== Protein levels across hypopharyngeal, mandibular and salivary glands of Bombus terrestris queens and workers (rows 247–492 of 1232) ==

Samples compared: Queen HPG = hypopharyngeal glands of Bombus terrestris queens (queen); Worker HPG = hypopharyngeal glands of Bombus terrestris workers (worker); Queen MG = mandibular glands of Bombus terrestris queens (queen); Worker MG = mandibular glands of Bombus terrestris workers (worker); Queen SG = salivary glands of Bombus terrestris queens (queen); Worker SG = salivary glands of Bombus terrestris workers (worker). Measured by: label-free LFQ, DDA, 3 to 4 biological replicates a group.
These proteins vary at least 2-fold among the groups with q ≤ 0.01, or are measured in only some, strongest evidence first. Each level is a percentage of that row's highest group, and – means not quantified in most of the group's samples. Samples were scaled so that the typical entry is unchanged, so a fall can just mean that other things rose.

gene_or_accession,protein,Queen HPG,Worker HPG,Queen MG,Worker MG,Queen SG,Worker SG
XP_003398033.1,signal recognition particle receptor subunit alpha homolog,73,100,12,50,76,63
XP_020718907.1,protein flightless-1 isoform X3,100,93,68,87,26,9
XP_003401117.1,ADP-ribosylation factor-like protein 3,100,100,10,21,20,–
XP_003400672.1,trichohyalin,7,–,13,3,100,50
XP_020719667.1,uncharacterized protein LOC100651683,8,–,100,22,14,63
XP_003393011.1,translocon-associated protein subunit beta,100,48,51,18,14,10
XP_003399637.1,prostaglandin E synthase 3,97,100,13,17,27,32
XP_003393778.1,putative oxidoreductase GLYR1 homolog,16,16,100,47,35,44
XP_020723214.1,"eukaryotic translation initiation factor 2 subunit 3, Y-linked isoform X3",100,76,–,5,–,–
XP_020718852.1,uncharacterized protein LOC105665793,26,24,23,19,96,100
XP_003395400.3,"2-oxoisovalerate dehydrogenase subunit alpha, mitochondrial",13,6,100,29,37,–
XP_012171563.1,apyrase,11,11,31,100,21,23
XP_012170810.1,enolase,74,100,8,17,24,19
XP_012176648.1,uncharacterized protein LOC100647415 isoform X2,94,100,14,21,10,–
XP_003401624.1,U1 small nuclear ribonucleoprotein A,23,15,100,59,84,73
XP_012164320.1,uncharacterized protein LOC100651401,12,13,100,37,48,36
XP_012169760.1,UPF0598 protein CG30010 isoform X2,96,100,23,30,13,–
XP_020723885.1,histone H2A.V,18,9,100,34,35,19
XP_003400810.1,"DNA-directed RNA polymerases I, II, and III subunit RPABC1",100,96,61,69,9,–
XP_020720205.1,calcium-transporting ATPase type 2C member 1 isoform X1,100,94,25,52,5,–
XP_020723235.1,"carnitine O-palmitoyltransferase 1, liver isoform isoform X2",9,–,64,52,100,5
XP_012172228.1,"mimitin, mitochondrial",29,7,100,90,24,18
XP_012172453.1,zinc transporter 1 isoform X2,19,8,91,32,100,70
XP_012172366.1,aldose reductase,100,86,9,11,55,–
XP_003402672.1,rab GDP dissociation inhibitor beta,93,100,18,18,24,23
NP_001267845.1,phosphomevalonate kinase,64,75,100,99,15,12
XP_012164426.1,CAAX prenyl protease 1 homolog,68,100,16,15,12,9
XP_003401255.1,cysteine-rich venom protein 6,97,100,32,13,56,10
XP_012169583.1,"GTP:AMP phosphotransferase AK3, mitochondrial",100,72,14,9,12,8
XP_012168201.1,40S ribosomal protein S19,20,17,53,34,60,100
XP_003396706.1,tumor susceptibility gene 101 protein,13,19,48,41,80,100
XP_012169111.1,golgin subfamily A member 4 isoform X2,19,16,100,69,60,68
XP_003402258.1,ER membrane protein complex subunit 4,18,17,73,24,72,100
XP_012164756.1,N-acetylglucosamine-6-phosphate deacetylase,7,5,100,27,17,10
XP_003397583.2,anamorsin homolog,14,14,100,54,51,74
XP_003402135.1,T-complex protein 1 subunit theta,89,100,30,38,16,–
XP_003394113.1,"transcription factor A, mitochondrial",90,100,10,24,21,11
XP_003400815.1,"pentatricopeptide repeat-containing protein 2, mitochondrial",56,78,86,100,27,8
XP_020722983.1,muscle LIM protein 1 isoform X3,82,100,18,19,22,31
XP_020721835.1,tensin-1,11,13,100,55,46,39
XP_012171182.1,heterogeneous nuclear ribonucleoprotein U,20,11,24,17,53,100
XP_003393711.1,transketolase isoform X1,100,57,51,50,17,7
XP_012167473.1,calcineurin B homologous protein 1,78,100,6,–,16,–
XP_003394806.1,V-type proton ATPase subunit H isoform X2,17,21,29,40,68,100
XP_012173963.1,"enoyl-CoA hydratase domain-containing protein 3, mitochondrial isoform X2",18,22,100,66,92,69
XP_003401232.1,"ATP synthase subunit e, mitochondrial",12,14,58,100,31,49
XP_003395166.1,succinate--CoA ligase,5,12,–,9,58,100
XP_012176054.1,"acyl carrier protein, mitochondrial isoform X1",31,27,100,93,41,6
XP_003393087.1,guanine nucleotide-binding protein G(i) subunit alpha,34,87,10,36,56,100
XP_003401840.1,dolichyl-diphosphooligosaccharide--protein glycosyltransferase 48 kDa subunit,9,10,28,38,68,100
XP_012167804.1,very-long-chain (3R)-3-hydroxyacyl-CoA dehydratase hpo-8 isoform X1,12,20,33,27,82,100
XP_020719466.1,uncharacterized protein LOC100648250,11,17,40,57,60,100
XP_003395809.2,DNA damage-binding protein 1,16,10,100,49,48,–
XP_020718615.1,EH domain-containing protein 3 isoform X1,–,10,100,34,28,75
XP_012164434.1,CAAX prenyl protease 1 homolog,48,100,–,–,10,–
XP_003400181.1,CAD protein isoform X1,12,19,8,29,87,100
XP_003400735.1,congested-like trachea protein isoform X1,91,97,59,100,25,12
XP_003398219.1,SUMO-activating enzyme subunit 2,9,13,100,25,29,–
XP_012165601.1,ubiquitin conjugation factor E4 A,18,17,100,32,37,74
XP_003402196.1,uncharacterized protein LOC100649604 isoform X2,23,18,100,47,57,64
XP_003397743.1,peroxiredoxin-6,11,12,100,56,48,23
XP_003399834.1,calmodulin,90,100,56,79,7,–
XP_020721017.1,syntaxin-18,91,100,21,9,33,8
XP_003393594.1,coatomer subunit delta,100,56,87,81,13,–
XP_012175035.1,xanthine dehydrogenase/oxidase isoform X1,100,70,8,16,12,5
XP_012170117.1,cytoplasmic dynein 1 intermediate chain isoform X38,3,5,11,–,100,21
XP_003394488.1,"actin, muscle",100,55,9,9,16,–
XP_003403335.1,"NADH dehydrogenase [ubiquinone] iron-sulfur protein 6, mitochondrial",90,100,54,84,8,–
XP_003397300.2,uncharacterized protein LOC100644683,13,16,39,51,97,100
XP_020722824.1,"succinyl-CoA:3-ketoacid coenzyme A transferase 1, mitochondrial isoform X2",4,–,–,–,100,–
XP_012167993.1,Golgi SNAP receptor complex member 2,21,15,80,32,58,100
XP_012168095.1,adenylyl cyclase-associated protein 1,21,15,88,45,99,100
XP_012176118.1,protein transport protein Sec31A,49,12,100,89,15,9
XP_012166026.1,pyridoxine-5'-phosphate oxidase,100,74,19,16,36,23
XP_012166560.1,LDLR chaperone boca,29,23,29,100,9,13
XP_003395423.1,"2-oxoisovalerate dehydrogenase subunit alpha, mitochondrial",34,6,41,24,100,30
XP_012174137.1,biogenesis of lysosome-related organelles complex 1 subunit 2,13,7,100,19,15,22
XP_012165715.1,CCR4-NOT transcription complex subunit 1 isoform X2,6,6,100,16,33,–
XP_003403035.1,toll-interacting protein,79,100,9,61,12,–
XP_003399674.1,uncharacterized protein LOC100650125,100,98,21,38,14,8
XP_003395116.1,elongin-B,11,12,5,17,46,100
XP_003399991.1,ATP synthase mitochondrial F1 complex assembly factor 2,96,100,9,34,30,32
XP_012163232.1,LYR motif-containing protein 4,17,10,100,13,18,18
XP_003398026.1,signal recognition particle receptor subunit alpha homolog,70,59,9,17,100,39
XP_012172029.1,GTP-binding protein SAR1,5,–,100,13,17,–
XP_012171654.1,"thioredoxin, mitochondrial",24,14,100,31,29,21
XP_012169396.1,"6-phosphofructo-2-kinase/fructose-2,6-bisphosphatase 1 isoform X3",79,100,48,76,15,22
XP_012170352.1,transmembrane 9 superfamily member 3,14,9,100,43,35,20
XP_020720297.1,dedicator of cytokinesis protein 9,98,100,17,23,31,22
XP_020724252.1,L-allo-threonine aldolase-like isoform X1,–,–,6,100,–,–
XP_003400073.1,secretory carrier-associated membrane protein 5A isoform X2,25,15,100,28,55,50
XP_020720277.1,"fatty acid-binding protein, liver isoform X2",11,13,29,100,19,8
XP_012173233.1,uncharacterized protein LOC100649072,100,100,22,32,27,9
XP_003395807.1,"complement component 1 Q subcomponent-binding protein, mitochondrial",11,18,100,36,34,–
XP_003395508.1,F-actin-capping protein subunit alpha,100,85,31,24,14,–
XP_012167814.1,very-long-chain (3R)-3-hydroxyacyl-CoA dehydratase hpo-8 isoform X1,100,86,31,30,16,–
XP_020724364.1,uncharacterized protein LOC100649724 isoform X8,66,100,6,33,33,21
XP_012171960.1,glutaredoxin-C4,100,67,27,34,13,–
XP_012165079.1,ribose-phosphate pyrophosphokinase 1 isoform X3,16,19,100,52,36,39
XP_003397486.1,ankyrin repeat and MYND domain-containing protein 2,16,16,100,75,58,66
XP_003396874.1,puromycin-sensitive aminopeptidase isoform X1,23,11,100,48,18,–
XP_020723617.1,DNA topoisomerase 2 isoform X2,95,100,–,–,8,–
XP_012166581.1,oxysterol-binding protein 1 isoform X7,18,22,41,33,73,100
XP_003398316.1,heterogeneous nuclear ribonucleoprotein A3 homolog 2 isoform X2,5,10,–,–,45,100
XP_012169482.1,uncharacterized protein LOC100649547 isoform X2,100,76,85,16,16,–
XP_012164452.1,eukaryotic translation initiation factor 3 subunit J,91,100,14,37,27,–
XP_003397773.1,peroxiredoxin-6,17,8,100,26,21,24
XP_003395168.1,importin subunit alpha-7,9,12,100,24,22,–
XP_003400991.1,uncharacterized protein LOC100642901,27,20,84,60,67,100
XP_003395160.1,succinate--CoA ligase,100,55,65,20,16,8
XP_020720804.1,uncharacterized protein LOC100648523,82,100,23,46,22,32
XP_003402109.1,"NADH dehydrogenase [ubiquinone] iron-sulfur protein 4, mitochondrial isoform X2",100,89,25,15,10,–
XP_012173491.1,serine/threonine-protein phosphatase 5,100,90,15,24,19,6
XP_012168142.1,uncharacterized protein LOC105666153,11,–,100,10,14,–
XP_003394838.1,leucine-rich repeat-containing protein 70,17,13,100,56,34,45
XP_012164055.1,unc-112-related protein,12,6,100,29,54,17
XP_012164415.1,proteasome subunit alpha type-5,100,60,15,20,12,40
XP_003395815.1,DNA damage-binding protein 1,44,54,61,100,9,17
XP_012163133.1,endoribonuclease Dicer,26,20,100,59,52,71
XP_012173213.1,UTP--glucose-1-phosphate uridylyltransferase isoform X1,–,–,12,100,–,3
XP_003402089.1,"NADH dehydrogenase [ubiquinone] iron-sulfur protein 4, mitochondrial isoform X2",100,75,26,16,24,18
XP_012167550.1,COP9 signalosome complex subunit 3,27,13,100,41,20,18
XP_012166041.1,methylosome protein 50,8,25,17,100,–,–
XP_003394564.1,thioredoxin domain-containing protein 17,12,21,10,24,96,100
XP_003403150.1,beta-ureidopropionase,13,13,100,23,22,–
XP_012165153.1,serine/threonine-protein phosphatase 6 regulatory subunit 3,14,6,100,32,33,32
XP_003399672.2,uncharacterized protein C05D11.1,18,8,100,12,8,–
XP_003395497.1,pre-mRNA-processing factor 39,51,100,7,18,10,72
XP_003396491.1,laminin subunit alpha,62,100,9,28,14,–
XP_012165008.1,glucosamine-6-phosphate isomerase,47,19,100,21,13,18
XP_003402576.2,heterogeneous nuclear ribonucleoprotein Q,47,46,100,84,8,–
XP_003401271.1,AN1-type zinc finger protein 1,18,17,100,35,56,80
XP_020722662.1,"1,5-anhydro-D-fructose reductase isoform X2",57,100,10,16,23,–
XP_012168934.1,serine hydrolase-like protein,83,100,14,21,10,11
XP_012173386.1,protein kish-A,21,27,38,52,99,100
XP_003399409.1,actin-related protein 2/3 complex subunit 4,28,21,76,57,100,83
XP_003398796.1,ubiquitin carboxyl-terminal hydrolase isozyme L5,100,66,18,–,9,14
XP_012168061.1,"cytochrome c1, heme protein, mitochondrial",15,11,33,79,91,100
XP_012170929.1,26S proteasome non-ATPase regulatory subunit 11,100,82,16,18,15,10
XP_012175153.1,"ATP synthase lipid-binding protein, mitochondrial",20,20,15,18,94,100
XP_012173751.1,peroxisomal biogenesis factor 3,–,–,9,100,19,30
XP_003403090.2,"dynein light chain 2, cytoplasmic",–,3,–,–,100,40
XP_003399716.1,barrier-to-autointegration factor,91,100,16,19,26,20
XP_012169403.1,proteasome subunit beta type-2,100,89,35,36,28,13
XP_003395188.1,pyrroline-5-carboxylate reductase 2,29,8,94,69,13,100
XP_020722913.1,dnaJ homolog subfamily C member 7,100,100,21,30,8,12
XP_012170454.1,gamma-interferon-inducible lysosomal thiol reductase,22,13,100,66,33,–
XP_020718419.1,UDP-glucuronosyltransferase 2B17,21,18,80,100,–,–
XP_012168356.1,mitochondrial import receptor subunit TOM40 homolog 1,25,16,100,84,52,75
XP_003393583.1,"39S ribosomal protein L13, mitochondrial",9,15,100,21,27,–
XP_020721608.1,AP-1 complex subunit gamma-1 isoform X9,87,100,30,24,32,8
XP_003401275.1,exportin-7 isoform X1,100,78,26,13,21,23
XP_012169446.1,phosphomannomutase,32,7,75,64,100,66
XP_003397298.1,esterase FE4,87,100,43,43,28,11
XP_020722043.1,uncharacterized protein LOC100647042 isoform X2,100,85,13,10,29,13
XP_012176698.1,prosaposin,14,11,14,18,100,45
XP_012165190.1,uncharacterized protein LOC100647500,17,19,48,50,44,100
XP_012163540.1,vitellogenin,20,26,100,74,56,49
XP_003402547.3,glucosylceramidase,7,–,100,64,32,24
XP_012173908.1,protein BCCIP homolog isoform X2,15,28,49,100,33,13
XP_003398495.1,"enoyl-CoA delta isomerase 2, mitochondrial isoform X1",84,100,14,19,35,23
XP_003396892.1,vesicle-associated membrane protein/synaptobrevin-binding protein,86,100,28,53,19,–
XP_012174843.1,uridine 5'-monophosphate synthase-like,47,66,57,100,33,13
XP_003395898.2,"ATP synthase subunit g, mitochondrial",26,20,100,28,45,64
XP_003393361.1,heat shock 70 kDa protein cognate 5,8,21,10,21,37,100
XP_003399309.1,"cytochrome b-c1 complex subunit 6, mitochondrial",100,83,35,35,15,–
XP_012174251.1,protein ABHD11 isoform X2,68,100,10,12,14,–
XP_020722344.1,guanine nucleotide-binding protein G(I)/G(S)/G(T) subunit beta-1,82,100,14,22,15,13
XP_012163114.1,60S ribosomal protein L12,9,–,100,25,31,–
XP_003393174.1,heat shock protein 83,100,86,91,74,45,12
XP_003395629.1,alpha-mannosidase 2,60,100,17,32,42,46
XP_012163506.1,vitellogenin,50,28,19,8,100,63
XP_003394583.1,thioredoxin domain-containing protein 17,100,82,14,18,15,10
XP_020719926.1,mitogen-activated protein kinase 14B,100,60,30,28,12,–
XP_020723924.1,"probable glutamate--tRNA ligase, mitochondrial",9,11,100,34,27,17
XP_003398898.1,chitobiosyldiphosphodolichol beta-mannosyltransferase,15,9,100,34,58,85
XP_012166278.1,coatomer subunit beta,6,16,–,19,100,74
XP_003398227.1,trafficking protein particle complex subunit 3,16,16,100,21,9,8
XP_012174967.1,ethanolaminephosphotransferase 1,78,100,33,54,12,–
XP_003397174.1,mitochondrial amidoxime-reducing component 1 isoform X2,42,7,62,100,–,–
XP_012169945.1,CD63 antigen isoform X1,23,32,96,100,62,88
XP_012164143.1,conserved oligomeric Golgi complex subunit 4,17,13,100,18,49,71
XP_012169769.1,UPF0598 protein CG30010 isoform X2,18,15,100,35,34,36
XP_020718307.1,uncharacterized protein LOC100642686 isoform X4,18,9,78,100,55,58
XP_003401823.1,ras-like protein 2,11,12,72,100,16,24
XP_003394472.1,NADH-ubiquinone oxidoreductase subunit 9,23,22,44,32,66,100
XP_020718566.1,pyruvate kinase isoform X1,68,100,12,19,18,–
XP_003396661.1,vesicle transport protein GOT1B,53,100,32,19,11,12
XP_012163303.1,long-chain fatty acid transport protein 4,–,8,30,100,–,–
XP_012165412.1,"NADH dehydrogenase [ubiquinone] 1 beta subcomplex subunit 11, mitochondrial",–,–,100,18,14,–
XP_003396973.1,eukaryotic peptide chain release factor subunit 1,100,94,21,37,19,16
XP_020718555.1,pyruvate kinase isoform X1,44,35,100,49,23,14
XP_003393662.1,mitochondrial fission 1 protein,13,18,100,26,62,–
XP_020722427.1,uncharacterized protein LOC100649516 isoform X10,100,78,15,10,58,14
XP_012174011.1,mitoferrin-1,20,49,–,–,100,76
XP_003400232.1,MD-2-related lipid-recognition protein isoform X2,4,–,36,14,100,–
XP_020720476.1,uncharacterized protein LOC100642192,–,–,–,8,100,59
XP_012165279.1,probable cytosolic iron-sulfur protein assembly protein Ciao1 isoform X2,26,11,100,36,42,21
XP_012166807.1,mitochondrial folate transporter/carrier,100,86,25,26,21,12
XP_012172795.1,"probable aspartate aminotransferase, cytoplasmic",86,100,–,11,–,–
XP_003397331.1,ras-related protein Rab-27A,24,21,100,81,39,45
XP_003396352.1,armadillo repeat-containing protein 8 isoform X2,10,10,12,21,42,100
XP_012164033.1,"D-2-hydroxyglutarate dehydrogenase, mitochondrial",25,24,83,52,69,100
XP_012164244.1,"solute carrier family 52, riboflavin transporter, member 3-A",25,15,40,11,100,56
XP_012170821.2,echinoderm microtubule-associated protein-like 2 isoform X5,90,100,29,33,28,5
XP_012176396.1,serine/threonine-protein phosphatase 2A activator,24,22,30,23,67,100
XP_012164537.1,ufm1-specific protease 2,24,22,100,47,50,53
XP_012172136.1,protein D2 isoform X2,30,21,30,29,100,75
XP_003402162.1,"electron transfer flavoprotein subunit alpha, mitochondrial",100,77,–,8,–,–
XP_012164090.1,NADH dehydrogenase [ubiquinone] 1 alpha subcomplex subunit 5,69,99,17,37,66,100
XP_003398218.1,SUMO-activating enzyme subunit 2,29,23,100,53,27,16
XP_012168103.1,protein Mpv17,21,17,100,48,34,26
XP_003402744.1,FK506-binding protein 59,100,86,12,30,23,–
XP_003401206.1,V-type proton ATPase subunit e,23,24,100,78,51,73
XP_012168183.1,40S ribosomal protein S19,100,42,–,–,9,–
XP_020720563.1,"translocon-associated protein subunit alpha, partial",100,87,30,19,18,8
XP_003395982.1,T-complex protein 1 subunit gamma,75,86,90,100,46,18
XP_012171741.1,prostatic acid phosphatase isoform X2,18,17,100,68,90,71
XP_003399203.1,protein ROP isoform X1,–,–,7,100,–,–
XP_012168928.1,importin-7,98,100,19,18,34,21
XP_020719793.1,vacuolar protein sorting-associated protein 13A isoform X5,23,20,100,76,61,87
XP_003395414.1,"2-oxoisovalerate dehydrogenase subunit alpha, mitochondrial",100,69,12,12,–,–
XP_012166514.1,apolipoprotein D,13,12,100,29,52,70
XP_003402405.1,FGGY carbohydrate kinase domain-containing protein,100,62,28,21,23,18
XP_003394770.1,activated RNA polymerase II transcriptional coactivator p15,18,13,100,23,33,25
XP_020718242.1,"proline dehydrogenase 1, mitochondrial",9,15,100,29,–,–
XP_003401361.1,40S ribosomal protein S23,100,53,20,10,19,17
XP_012164086.1,signal recognition particle 14 kDa protein,100,71,75,89,21,19
XP_003403177.1,ras-related protein Rab-3 isoform X1,27,22,100,49,76,76
XP_020721233.1,"malonyl-CoA decarboxylase, mitochondrial isoform X3",–,–,–,9,100,64
XP_003399720.1,barrier-to-autointegration factor,70,100,48,64,31,19
XP_003394248.1,NADH dehydrogenase [ubiquinone] 1 alpha subcomplex subunit 6,18,14,100,23,43,37
XP_003402136.1,putative hydroxypyruvate isomerase,100,72,10,–,–,–
XP_003399040.1,serine/threonine-protein phosphatase 4 regulatory subunit 2,12,10,100,29,29,–
XP_003399018.1,integrin beta-PS,100,41,11,20,19,–
XP_003394105.1,mitochondrial-processing peptidase subunit alpha,100,70,30,30,19,7
XP_012169213.1,"tropomyosin-1, isoforms 9A/A/B isoform X14",8,12,–,19,65,100
XP_003399924.1,methionine aminopeptidase 1,11,–,100,24,24,–
XP_003402967.2,very-long-chain 3-oxoacyl-CoA reductase,50,100,14,38,–,–
XP_003397555.1,transmembrane protein 214-A,94,100,15,40,15,17
XP_003396260.1,ubiquitin-conjugating enzyme E2-22 kDa isoform X2,77,100,22,43,19,–
XP_012171589.1,"aspartate--tRNA ligase, cytoplasmic",52,88,16,77,45,100
XP_003399845.1,Golgi apparatus protein 1,–,–,22,7,85,100
XP_003403038.1,protein-S-isoprenylcysteine O-methyltransferase,32,100,–,22,11,–
XP_003393070.1,60S ribosomal protein L18a,62,100,19,30,59,56
XP_012172046.1,GTP-binding protein SAR1,100,87,21,17,13,17